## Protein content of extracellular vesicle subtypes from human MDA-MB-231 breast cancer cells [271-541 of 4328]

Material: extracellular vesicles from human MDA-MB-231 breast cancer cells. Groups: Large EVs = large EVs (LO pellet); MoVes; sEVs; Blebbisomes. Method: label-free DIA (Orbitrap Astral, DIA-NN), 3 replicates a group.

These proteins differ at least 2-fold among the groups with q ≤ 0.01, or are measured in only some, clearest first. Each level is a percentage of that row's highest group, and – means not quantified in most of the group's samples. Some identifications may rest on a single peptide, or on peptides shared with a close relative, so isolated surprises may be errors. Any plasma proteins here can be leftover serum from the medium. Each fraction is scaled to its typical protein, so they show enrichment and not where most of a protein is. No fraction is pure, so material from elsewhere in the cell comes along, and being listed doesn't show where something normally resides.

| gene | protein name | Large EVs | MoVes | sEVs | Blebbisomes |
| --- | --- | --- | --- | --- | --- |
| CLEC3B | Tetranectin | 100 | 2 | 11 | 2 |
| MRPL20 | Large ribosomal subunit protein bL20m | 25 | 100 | 3 | 62 |
| PGRMC1 | Membrane-associated progesterone receptor component 1 | 46 | 100 | 4 | 50 |
| SLC39A13 | Zinc transporter ZIP13 | 91 | 100 | 2 | 52 |
| HGFAC | Hepatocyte growth factor activator serine protease | 100 | 3 | 8 | 3 |
| SPCS1 | Signal peptidase complex subunit 1 | 100 | 86 | 3 | 79 |
| PHYHIP | Phytanoyl-CoA hydroxylase-interacting protein | 33 | 100 | 2 | 38 |
| PTGS2 | Prostaglandin G/H synthase 2 | 100 | 96 | <1 | 2 |
| HIC2 | Hypermethylated in cancer 2 protein | 32 | 100 | 15 | 3 |
| CRELD1 | Protein disulfide isomerase CRELD1 | 34 | 100 | 2 | 40 |
| ECI2 | Enoyl-CoA delta isomerase 2 | 7 | 100 | 3 | 39 |
| HIBCH | 3-hydroxyisobutyryl-CoA hydrolase, mitochondrial | 26 | 100 | 2 | 38 |
| TRAM1 | Translocating chain-associated membrane protein 1 | 48 | 100 | 3 | 57 |
| CHGA | Chromogranin-A | 100 | 1 | 2 | – |
| OPA1 | Dynamin-like GTPase OPA1, mitochondrial | 37 | 100 | 5 | 64 |
| HTRA2 | Serine protease HTRA2, mitochondrial | 37 | 100 | 3 | 55 |
| PRSS23 | Serine protease 23 | 8 | 3 | 100 | 3 |
| COA6 | Cytochrome c oxidase assembly factor 6 homolog | 10 | 100 | <1 | 51 |
| SET | Protein SET | 100 | 4 | 7 | 7 |
| PORCN | Protein-serine O-palmitoleoyltransferase porcupine | 58 | 100 | 2 | 39 |
| ERAP1 | Endoplasmic reticulum aminopeptidase 1 | 45 | 100 | 4 | 37 |
| MRPL37 | Large ribosomal subunit protein mL37 | 16 | 100 | 2 | 51 |
| COMTD1 | Catechol O-methyltransferase domain-containing protein 1 | 30 | 88 | 2 | 100 |
| MRPL22 | Large ribosomal subunit protein uL22m | 24 | 100 | 2 | 50 |
| MTPAP | Poly(A) RNA polymerase, mitochondrial | 32 | 100 | 3 | 57 |
| NCEH1 | Neutral cholesterol ester hydrolase 1 | 77 | 100 | 5 | 53 |
| COA7 | Cytochrome c oxidase assembly factor 7 | 35 | 100 | 2 | 34 |
| MRPL44 | Large ribosomal subunit protein mL44 | 50 | 100 | 1 | 55 |
| CEMIP | Cell migration-inducing and hyaluronan-binding protein | 1 | 2 | 100 | <1 |
| FH | Fumarate hydratase, mitochondrial | 22 | 100 | 3 | 50 |
| TRMT10C | tRNA methyltransferase 10 homolog C | 8 | 100 | 3 | 39 |
| COX6B1 | Cytochrome c oxidase subunit 6B1 | 29 | 100 | 2 | 75 |
| MRPL28 | Large ribosomal subunit protein bL28m | 50 | 100 | 2 | 59 |
| EMC3 | ER membrane protein complex subunit 3 | 100 | 90 | 3 | 85 |
| TIMM29 | Mitochondrial import inner membrane translocase subunit Tim29 | 44 | 100 | 2 | 79 |
| ADPGK | ADP-dependent glucokinase | 55 | 100 | 3 | 56 |
| CLN6 | Ceroid-lipofuscinosis neuronal protein 6 | 100 | 67 | 2 | 62 |
| TMX3 | Protein disulfide-isomerase TMX3 | 55 | 100 | 4 | 47 |
| ANO10 | Anoctamin-10 | 100 | 79 | 4 | 58 |
| SSR4 | Translocon-associated protein subunit delta | 96 | 100 | 4 | 90 |
| ERG28 | Ergosterol biosynthetic protein 28 homolog | 100 | 72 | 3 | 60 |
| COX7A2L | Cytochrome c oxidase subunit 7A2-like, mitochondrial | 37 | 74 | 2 | 100 |
| MRPL58 | Large ribosomal subunit protein mL62 | 13 | 100 | 3 | 61 |
| LONP1 | Lon protease homolog, mitochondrial | 18 | 100 | 5 | 53 |
| GRSF1 | G-rich sequence factor 1 | 8 | 100 | 3 | 47 |
| TAP1 | Antigen peptide transporter 1 | 42 | 100 | 2 | 90 |
| MRPL53 | Large ribosomal subunit protein mL53 | 27 | 100 | 3 | 66 |
| TXNDC12 | Thioredoxin domain-containing protein 12 | 52 | 100 | 3 | 45 |
| SEC61G | Protein transport protein Sec61 subunit gamma | 100 | 90 | 2 | 50 |
| TOP1 | DNA topoisomerase 1 | 10 | 3 | 100 | 6 |
| MRPL39 | Large ribosomal subunit protein mL39 | 39 | 100 | 4 | 57 |
| MRPL45 | Large ribosomal subunit protein mL45 | 7 | 100 | 3 | 44 |
| SUCLG2 | Succinate--CoA ligase [GDP-forming] subunit beta, mitochondrial | 14 | 100 | 3 | 42 |
| ASAH1 | Acid ceramidase | 100 | 42 | 4 | 46 |
| FAM136A | Protein FAM136A | 11 | 100 | 1 | 43 |
| MRPL19 | Large ribosomal subunit protein bL19m | 13 | 100 | 3 | 70 |
| MRPS35 | Small ribosomal subunit protein mS35 | 58 | 100 | <1 | 45 |
| AFG3L2 | Mitochondrial inner membrane m-AAA protease component AFG3L2 | 23 | 100 | 2 | 92 |
| MGST1 | Microsomal glutathione S-transferase 1 | 75 | 100 | 3 | 96 |
| SELENOT | Thioredoxin reductase-like selenoprotein T | 77 | 100 | 1 | 18 |
| ACOT9 | Acyl-coenzyme A thioesterase 9, mitochondrial | 21 | 100 | 3 | 48 |
| PCYOX1 | Prenylcysteine oxidase 1 | 76 | 100 | 5 | 61 |
| SUCLG1 | Succinate--CoA ligase [ADP/GDP-forming] subunit alpha, mitochondrial | 30 | 100 | 4 | 41 |
| CMC1 | COX assembly mitochondrial protein homolog | 10 | 100 | 2 | 48 |
| MRPL55 | Large ribosomal subunit protein mL55 | 26 | 100 | <1 | 50 |
| CCDC127 | Coiled-coil domain-containing protein 127 | 53 | 99 | 2 | 100 |
| ALG6 | Dolichyl pyrophosphate Man9GlcNAc2 alpha-1,3-glucosyltransferase | 30 | 100 | 3 | 42 |
| NIPSNAP1 | Protein NipSnap homolog 1 | 100 | 96 | 2 | 48 |
| PPIB | Peptidyl-prolyl cis-trans isomerase B | 33 | 100 | 5 | 54 |
| GSTK1 | Glutathione S-transferase kappa 1 | 10 | 100 | 4 | 58 |
| MRPS2 | Small ribosomal subunit protein uS2m | 21 | 100 | 3 | 68 |
| TECR | Very-long-chain enoyl-CoA reductase | 50 | 100 | 5 | 88 |
| MRPS11 | Small ribosomal subunit protein uS11m | 25 | 100 | 3 | 57 |
| COL12A1 | Collagen alpha-1(XII) chain | 10 | 12 | 100 | 5 |
| EDIL3 | EGF-like repeat and discoidin I-like domain-containing protein 3 | 33 | 9 | 100 | 6 |
| VKORC1 | Vitamin K epoxide reductase complex subunit 1 | 41 | 100 | 2 | 50 |
| LAMA5 | Laminin subunit alpha-5 | 99 | 9 | 100 | 6 |
| GLS | Glutaminase kidney isoform, mitochondrial | 71 | 100 | 4 | 48 |
| MBOAT7 | Membrane-bound acylglycerophosphatidylinositol O-acyltransferase MBOAT7 | 55 | 100 | 4 | 55 |
| ABHD11 | sn-1-specific diacylglycerol lipase ABHD11 | 12 | 100 | 2 | 43 |
| ATP2A2 | Sarcoplasmic/endoplasmic reticulum calcium ATPase 2 | 67 | 100 | 4 | 71 |
| HSPA5 | Endoplasmic reticulum chaperone BiP | 67 | 100 | 6 | 50 |
| MRPL2 | Large ribosomal subunit protein uL2m | 26 | 100 | 2 | 64 |
| MRPS12 | Small ribosomal subunit protein uS12m | 23 | 100 | 2 | 36 |
| ALG8 | Dolichyl pyrophosphate Glc1Man9GlcNAc2 alpha-1,3-glucosyltransferase | 37 | 100 | 4 | 35 |
| H3-7 | Histone H3-7 | 46 | 4 | 100 | 8 |
| PTMS | Parathymosin | 100 | 2 | 3 | 1 |
| NFS1 | Cysteine desulfurase | 24 | 100 | 4 | 46 |
| MRPS25 | Small ribosomal subunit protein mS25 | 31 | 100 | 3 | 55 |
| FAM162A | Protein FAM162A | 37 | 100 | <1 | 88 |
| SCO2 | Protein SCO2 homolog, mitochondrial | 37 | 100 | 1 | 96 |
| KRTCAP2 | Dolichyl-diphosphooligosaccharide--protein glycosyltransferase subunit KCP2 | 51 | 100 | 3 | 63 |
| MRPS16 | Small ribosomal subunit protein bS16m | 63 | 100 | 3 | 44 |
| SEC61A2 | Protein transport protein Sec61 subunit alpha isoform 2 | 55 | 100 | 2 | 23 |
| NDUFAF3 | NADH dehydrogenase [ubiquinone] 1 alpha subcomplex assembly factor 3 | 13 | 100 | 4 | 96 |
| SSBP1 | Single-stranded DNA-binding protein, mitochondrial | 23 | 100 | 5 | 71 |
| PDIA6 | Protein disulfide-isomerase A6 | 95 | 100 | 6 | 51 |
| PIGU | GPI-anchor transamidase component PIGU | 94 | 100 | 3 | 47 |
| MCCC2 | Methylcrotonoyl-CoA carboxylase beta chain, mitochondrial | 24 | 100 | 2 | 53 |
| CFI | Complement factor I | 100 | – | 17 | 2 |
| COL5A1 | Collagen alpha-1(V) chain | 22 | 4 | 100 | 3 |
| HSD17B10 | 3-hydroxyacyl-CoA dehydrogenase type-2 | 8 | 100 | 4 | 45 |
| SMIM15 | Small integral membrane protein 15 | 64 | 100 | 2 | 41 |
| ALG9 | Alpha-1,2-mannosyltransferase ALG9 | 68 | 100 | 3 | 50 |
| FAHD1 | Oxaloacetate tautomerase FAHD1, mitochondrial | 20 | 100 | 2 | 42 |
| PTGFRN | Prostaglandin F2 receptor negative regulator | 33 | 16 | 100 | 3 |
| MFSD10 | Major facilitator superfamily domain-containing protein 10 | 67 | 100 | 3 | 53 |
| DPAGT1 | UDP-N-acetylglucosamine--dolichyl-phosphate N-acetylglucosaminephosphotransferase | 69 | 100 | 2 | 49 |
| TMED5 | Transmembrane emp24 domain-containing protein 5 | 81 | 100 | 5 | 42 |
| RAB5IF | GEL complex subunit OPTI | 100 | 100 | 2 | 95 |
| SERPINH1 | Serpin H1 | 69 | 100 | 6 | 42 |
| TUFM | Elongation factor Tu, mitochondrial | 15 | 100 | 6 | 38 |
| SRGN | Serglycin | 69 | 3 | 100 | 1 |
| PTCD1 | Pentatricopeptide repeat-containing protein 1, mitochondrial | 16 | 100 | 2 | 69 |
| CCDC47 | PAT complex subunit CCDC47 | 76 | 100 | 4 | 96 |
| AK3 | GTP:AMP phosphotransferase AK3, mitochondrial | 23 | 100 | 3 | 60 |
| DNAJC10 | DnaJ homolog subfamily C member 10 | 61 | 100 | 5 | 42 |
| EMC2 | ER membrane protein complex subunit 2 | 79 | 100 | 5 | 90 |
| JMJD6 | Bifunctional arginine demethylase and lysyl-hydroxylase JMJD6 | 100 | 1 | 15 | 2 |
| SRSF1 | Serine/arginine-rich splicing factor 1 | 29 | 4 | 100 | 12 |
| MRPL1 | Large ribosomal subunit protein uL1m | 9 | 100 | 3 | 52 |
| SEC62 | Translocation protein SEC62 | 20 | 100 | 4 | 49 |
| MRPL11 | Large ribosomal subunit protein uL11m | 8 | 100 | 2 | 82 |
| MOGS | Mannosyl-oligosaccharide glucosidase | 58 | 100 | 5 | 58 |
| PC | Pyruvate carboxylase, mitochondrial | 6 | 100 | 8 | 35 |
| EBP | 3-beta-hydroxysteroid-Delta(8),Delta(7)-isomerase | 69 | 100 | 3 | 67 |
| CPNE2 | Copine-2 | 17 | 7 | 100 | 5 |
| IDH3A | Isocitrate dehydrogenase [NAD] subunit alpha, mitochondrial | 40 | 100 | 6 | 42 |
| CERS2 | Ceramide synthase 2 | 53 | 100 | 3 | 55 |
| MRPS6 | Small ribosomal subunit protein bS6m | 9 | 100 | 2 | 72 |
| MRPL38 | Large ribosomal subunit protein mL38 | 16 | 100 | 3 | 56 |
| RCN1 | Reticulocalbin-1 | 100 | 93 | 6 | 66 |
| ANP32A | Acidic leucine-rich nuclear phosphoprotein 32 family member A | 100 | 4 | 15 | 7 |
| H2BC15 | Histone H2B type 1-N | 36 | 4 | 100 | 9 |
| PDHB | Pyruvate dehydrogenase E1 component subunit beta, mitochondrial | 27 | 100 | 5 | 49 |
| EPPK1 | Epiplakin | 100 | 4 | – | 2 |
| CAD | Multifunctional protein CAD | 6 | 15 | 100 | 20 |
| TIMM13 | Mitochondrial import inner membrane translocase subunit Tim13 | 32 | 100 | 2 | 45 |
| ACADVL | Very long-chain specific acyl-CoA dehydrogenase, mitochondrial | 10 | 100 | 6 | 44 |
| FMC1 | Protein FMC1 homolog | 9 | 100 | 3 | 44 |
| ETHE1 | Persulfide dioxygenase ETHE1, mitochondrial | 19 | 100 | 5 | 47 |
| DPM1 | Dolichol-phosphate mannosyltransferase subunit 1 | 100 | 70 | 5 | 79 |
| PEX14 | Peroxisomal membrane protein PEX14 | 66 | 100 | 1 | 66 |
| JAGN1 | Protein jagunal homolog 1 | 68 | 100 | 3 | 49 |
| PGRMC2 | Membrane-associated progesterone receptor component 2 | 97 | 100 | 7 | 80 |
| TMEM33 | Transmembrane protein 33 | 58 | 100 | 5 | 58 |
| POSTN | Periostin | 100 | 7 | 36 | 3 |
| CDS2 | Phosphatidate cytidylyltransferase 2 | 76 | 100 | 2 | 47 |
| ACTN4 | Alpha-actinin-4 | 100 | 68 | 7 | 53 |
| F9 | Coagulation factor IX | 100 | <1 | 4 | – |
| EMC7 | Endoplasmic reticulum membrane protein complex subunit 7 | 51 | 100 | 1 | 44 |
| SSR3 | Translocon-associated protein subunit gamma | 100 | 23 | 4 | 30 |
| CLGN | Calmegin | 66 | 100 | 4 | 55 |
| DHCR7 | 7-dehydrocholesterol reductase | 64 | 100 | 5 | 91 |
| MRPS34 | Small ribosomal subunit protein mS34 | 26 | 100 | 4 | 77 |
| GNS | N-acetylglucosamine-6-sulfatase | 100 | 18 | 5 | 17 |
| SEC63 | Translocation protein SEC63 homolog | 52 | 100 | 5 | 84 |
| COL4A1 | Collagen alpha-1(IV) chain | 100 | 15 | 25 | 3 |
| ERLEC1 | Endoplasmic reticulum lectin 1 | 85 | 100 | 4 | 62 |
| SUN1 | SUN domain-containing protein 1 | 76 | 100 | 5 | 47 |
| MYDGF | Myeloid-derived growth factor | 63 | 100 | 5 | 53 |
| GTPBP10 | GTP-binding protein 10 | 20 | 100 | 4 | 54 |
| SUPV3L1 | ATP-dependent RNA helicase SUPV3L1, mitochondrial | 34 | 100 | 5 | 44 |
| DECR1 | 2,4-dienoyl-CoA reductase [(3E)-enoyl-CoA-producing], mitochondrial | 8 | 100 | 8 | 55 |
| LMF2 | Lipase maturation factor 2 | 54 | 100 | 5 | 55 |
| ATP5F1B | ATP synthase F(1) complex subunit beta, mitochondrial | 20 | 100 | 5 | 53 |
| H2AC11 | Histone H2A type 1 | 24 | 2 | 100 | 12 |
| FKBP11 | Peptidyl-prolyl cis-trans isomerase FKBP11 | 100 | 71 | 2 | 45 |
| TMX4 | Thioredoxin-related transmembrane protein 4 | 37 | 100 | 2 | 26 |
| MRPS30 | Large ribosomal subunit protein mL65 | 17 | 100 | 2 | 56 |
| MRM3 | rRNA methyltransferase 3, mitochondrial | 47 | 100 | 3 | 55 |
| MTERF3 | Transcription termination factor 3, mitochondrial | 14 | 100 | 2 | 61 |
| KIF23 | Kinesin-like protein KIF23 | 20 | 60 | 6 | 100 |
| MRPS28 | Small ribosomal subunit protein bS1m | 18 | 100 | 4 | 60 |
| SUCLA2 | Succinate--CoA ligase [ADP-forming] subunit beta, mitochondrial | 25 | 100 | 5 | 39 |
| TPM4 | Tropomyosin alpha-4 chain | 100 | 38 | 6 | 27 |
| AGPAT3 | 1-acyl-sn-glycerol-3-phosphate acyltransferase gamma | 34 | 100 | 4 | 47 |
| DHX30 | ATP-dependent RNA helicase DHX30 | 29 | 100 | 7 | 67 |
| PDHX | Pyruvate dehydrogenase protein X component, mitochondrial | 16 | 100 | 3 | 51 |
| CALU | Calumenin | 79 | 100 | 5 | 54 |
| NDUFAF1 | Complex I intermediate-associated protein 30, mitochondrial | 22 | 100 | 2 | 75 |
| ZMPSTE24 | CAAX prenyl protease 1 homolog | 100 | 98 | 5 | 65 |
| H4C1 | Histone H4 | 44 | 7 | 100 | 16 |
| MTIF2 | Translation initiation factor IF-2, mitochondrial | 9 | 100 | 6 | 46 |
| OCIAD2 | OCIA domain-containing protein 2 | 36 | 100 | <1 | 84 |
| LOXL2 | Lysyl oxidase homolog 2 | 100 | 14 | 88 | 5 |
| SAMM50 | Sorting and assembly machinery component 50 homolog | 64 | 100 | <1 | 64 |
| AGPAT2 | 1-acyl-sn-glycerol-3-phosphate acyltransferase beta | 70 | 100 | 6 | 58 |
| RIDA | 2-iminobutanoate/2-iminopropanoate deaminase | 15 | 100 | 2 | 46 |
| CAT | Catalase | 74 | 100 | 5 | 41 |
| ANAPC16 | Anaphase-promoting complex subunit 16 | 100 | 2 | 6 | 2 |
| AGPAT5 | 1-acyl-sn-glycerol-3-phosphate acyltransferase epsilon | 47 | 100 | 5 | 93 |
| TMCO1 | Calcium load-activated calcium channel | 100 | 99 | 3 | 94 |
| SUN2 | SUN domain-containing protein 2 | 48 | 100 | 5 | 49 |
| OS9 | Protein OS-9 | 100 | 63 | 6 | 41 |
| MRPL46 | Large ribosomal subunit protein mL46 | 10 | 100 | 5 | 50 |
| ALG12 | Dol-P-Man:Man(7)GlcNAc(2)-PP-Dol alpha-1,6-mannosyltransferase | 92 | 100 | 3 | 54 |
| DMAC2L | ATP synthase subunit s, mitochondrial | 13 | 100 | 3 | 40 |
| SLC37A4 | Glucose-6-phosphate exchanger SLC37A4 | 100 | 97 | 4 | 64 |
| TOMM22 | Mitochondrial import receptor subunit TOM22 homolog | 26 | 87 | 1 | 100 |
| ACADM | Medium-chain specific acyl-CoA dehydrogenase, mitochondrial | 6 | 100 | 8 | 43 |
| H6PD | GDH/6PGL endoplasmic bifunctional protein | 45 | 100 | 5 | 40 |
| RACGAP1 | Rac GTPase-activating protein 1 | 15 | 61 | 7 | 100 |
| NLRX1 | NLR family member X1 | 78 | 100 | 4 | 71 |
| RCN2 | Reticulocalbin-2 | 100 | 57 | 3 | 42 |
| HSP90B1 | Endoplasmin | 76 | 100 | 7 | 38 |
| ERGIC1 | Endoplasmic reticulum-Golgi intermediate compartment protein 1 | 85 | 100 | 8 | 43 |
| ACO2 | Aconitate hydratase, mitochondrial | 39 | 100 | 8 | 38 |
| TCTN1 | Tectonic-1 | 100 | 25 | 2 | 4 |
| FASTKD2 | FAST kinase domain-containing protein 2, mitochondrial | 15 | 100 | 4 | 50 |
| AARS2 | Alanine--tRNA ligase, mitochondrial | 14 | 100 | 6 | 43 |
| MESD | LRP chaperone MESD | 71 | 100 | 6 | 53 |
| PPA2 | Inorganic pyrophosphatase 2, mitochondrial | 14 | 100 | 5 | 40 |
| ISCU | Iron-sulfur cluster assembly enzyme ISCU | 19 | 100 | 3 | 39 |
| PIGK | GPI-anchor transamidase | 57 | 100 | 3 | 60 |
| ACTN1 | Alpha-actinin-1 | 100 | 58 | 8 | 47 |
| NT5DC2 | 5'-nucleotidase domain-containing protein 2 | 59 | 100 | 5 | 44 |
| HSD17B12 | Very-long-chain 3-oxoacyl-CoA reductase | 60 | 92 | 6 | 100 |
| SCP2 | Sterol carrier protein 2 | 12 | 100 | 3 | 35 |
| TBRG4 | FAST kinase domain-containing protein 4 | 21 | 100 | 4 | 52 |
| ORMDL3 | ORM1-like protein 3 | 67 | 100 | 5 | 66 |
| SLC35B1 | Solute carrier family 35 member B1 | 82 | 100 | 4 | 27 |
| PRORP | Mitochondrial ribonuclease P catalytic subunit | 34 | 100 | 4 | 40 |
| POLRMT | DNA-directed RNA polymerase, mitochondrial | 24 | 100 | 3 | 54 |
| IFI27L2 | Interferon alpha-inducible protein 27-like protein 2 | 6 | 100 | 1 | 76 |
| EMC8 | ER membrane protein complex subunit 8 | 91 | 81 | 6 | 100 |
| MTHFD2 | Bifunctional methylenetetrahydrofolate dehydrogenase/cyclohydrolase, mitochondrial | 34 | 100 | 3 | 39 |
| PDK3 | [Pyruvate dehydrogenase (acetyl-transferring)] kinase isozyme 3, mitochondrial | 100 | 53 | 4 | 15 |
| HADH | Hydroxyacyl-coenzyme A dehydrogenase, mitochondrial | 15 | 100 | 6 | 40 |
| HAS2 | Hyaluronan synthase 2 | 100 | 29 | 35 | 5 |
| VKORC1L1 | Vitamin K epoxide reductase complex subunit 1-like protein 1 | 95 | 100 | 5 | 73 |
| SIGMAR1 | Sigma non-opioid intracellular receptor 1 | 52 | 100 | 3 | 41 |
| CS | Citrate synthase, mitochondrial | 40 | 100 | 7 | 34 |
| ANP32B | Acidic leucine-rich nuclear phosphoprotein 32 family member B | 100 | 6 | 22 | 9 |
| MAL2 | Protein MAL2 | 100 | 84 | 3 | 7 |
| CEPT1 | Choline/ethanolaminephosphotransferase 1 | 100 | 19 | 5 | 32 |
| MACROH2A2 | Core histone macro-H2A.2 | 22 | 3 | 100 | 6 |
| EPHX1 | Epoxide hydrolase 1 | 100 | 52 | 9 | 56 |
| CLPB | Mitochondrial disaggregase | 22 | 100 | 4 | 60 |
| TCTN2 | Tectonic-2 | 100 | 12 | 2 | 4 |
| HARS2 | Histidine--tRNA ligase, mitochondrial | 24 | 100 | 5 | 61 |
| SDCBP | Syntenin-1 | 11 | 6 | 100 | 8 |
| PMPCB | Mitochondrial-processing peptidase subunit beta | 42 | 100 | 7 | 38 |
| HK1 | Hexokinase-1 | 60 | 84 | 8 | 100 |
| MYL9 | Myosin regulatory light polypeptide 9 | 100 | 28 | 5 | 34 |
| NT5DC3 | 5'-nucleotidase domain-containing protein 3 | 47 | 100 | 7 | 51 |
| H2BC3 | Histone H2B type 1-B | 40 | 4 | 100 | 10 |
| ATP5MG | ATP synthase F(0) complex subunit g, mitochondrial | 39 | 100 | <1 | 79 |
| LPCAT3 | Lysophospholipid acyltransferase 5 | 46 | 100 | 5 | 47 |
| TMX1 | Thioredoxin-related transmembrane protein 1 | 41 | 100 | 7 | 56 |
| TMEM123 | Porimin | 17 | 5 | 100 | 29 |
| TIMM8A | Mitochondrial import inner membrane translocase subunit Tim8 A | 34 | 100 | 5 | 36 |
| WFS1 | Wolframin | 39 | 100 | 5 | 50 |
| H2AZ1 | Histone H2A.Z | 62 | 5 | 100 | 26 |
| TMEM97 | Sigma intracellular receptor 2 | 100 | 79 | 6 | 49 |
| PTMA | Prothymosin alpha | 100 | 5 | 3 | 2 |
| SLC30A9 | Proton-coupled zinc antiporter SLC30A9, mitochondrial | 52 | 100 | 2 | 70 |
| RFT1 | Man(5)GlcNAc(2)-PP-dolichol translocation protein RFT1 | 93 | 100 | 4 | 65 |
| TMEM258 | Dolichyl-diphosphooligosaccharide--protein glycosyltransferase subunit TMEM258 | 44 | 100 | 2 | 54 |
| MRPS10 | Small ribosomal subunit protein uS10m | 39 | 100 | 3 | 67 |
| POFUT1 | GDP-fucose protein O-fucosyltransferase 1 | 49 | 100 | 3 | 39 |
| COQ10B | Coenzyme Q-binding protein COQ10 homolog B, mitochondrial | 37 | 100 | 4 | 43 |
| DEGS1 | Sphingolipid delta(4)-desaturase DES1 | 50 | 100 | 4 | 63 |
| CYB5B | Cytochrome b5 type B | 70 | 100 | 6 | 85 |
| THEM6 | Protein THEM6 | 73 | 100 | 7 | 79 |
| COL7A1 | Collagen alpha-1(VII) chain | 100 | 12 | 12 | 6 |
| HACD3 | Very-long-chain (3R)-3-hydroxyacyl-CoA dehydratase 3 | 100 | 34 | 6 | 55 |
| HTRA1 | Serine protease HTRA1 | 33 | 9 | 100 | 6 |
| ATP13A1 | Endoplasmic reticulum transmembrane helix translocase | 51 | 100 | 5 | 82 |
| ITPR3 | Inositol 1,4,5-trisphosphate-gated calcium channel ITPR3 | 54 | 100 | 8 | 84 |
| MON1B | Vacuolar fusion protein MON1 homolog B | 100 | 4 | 14 | 4 |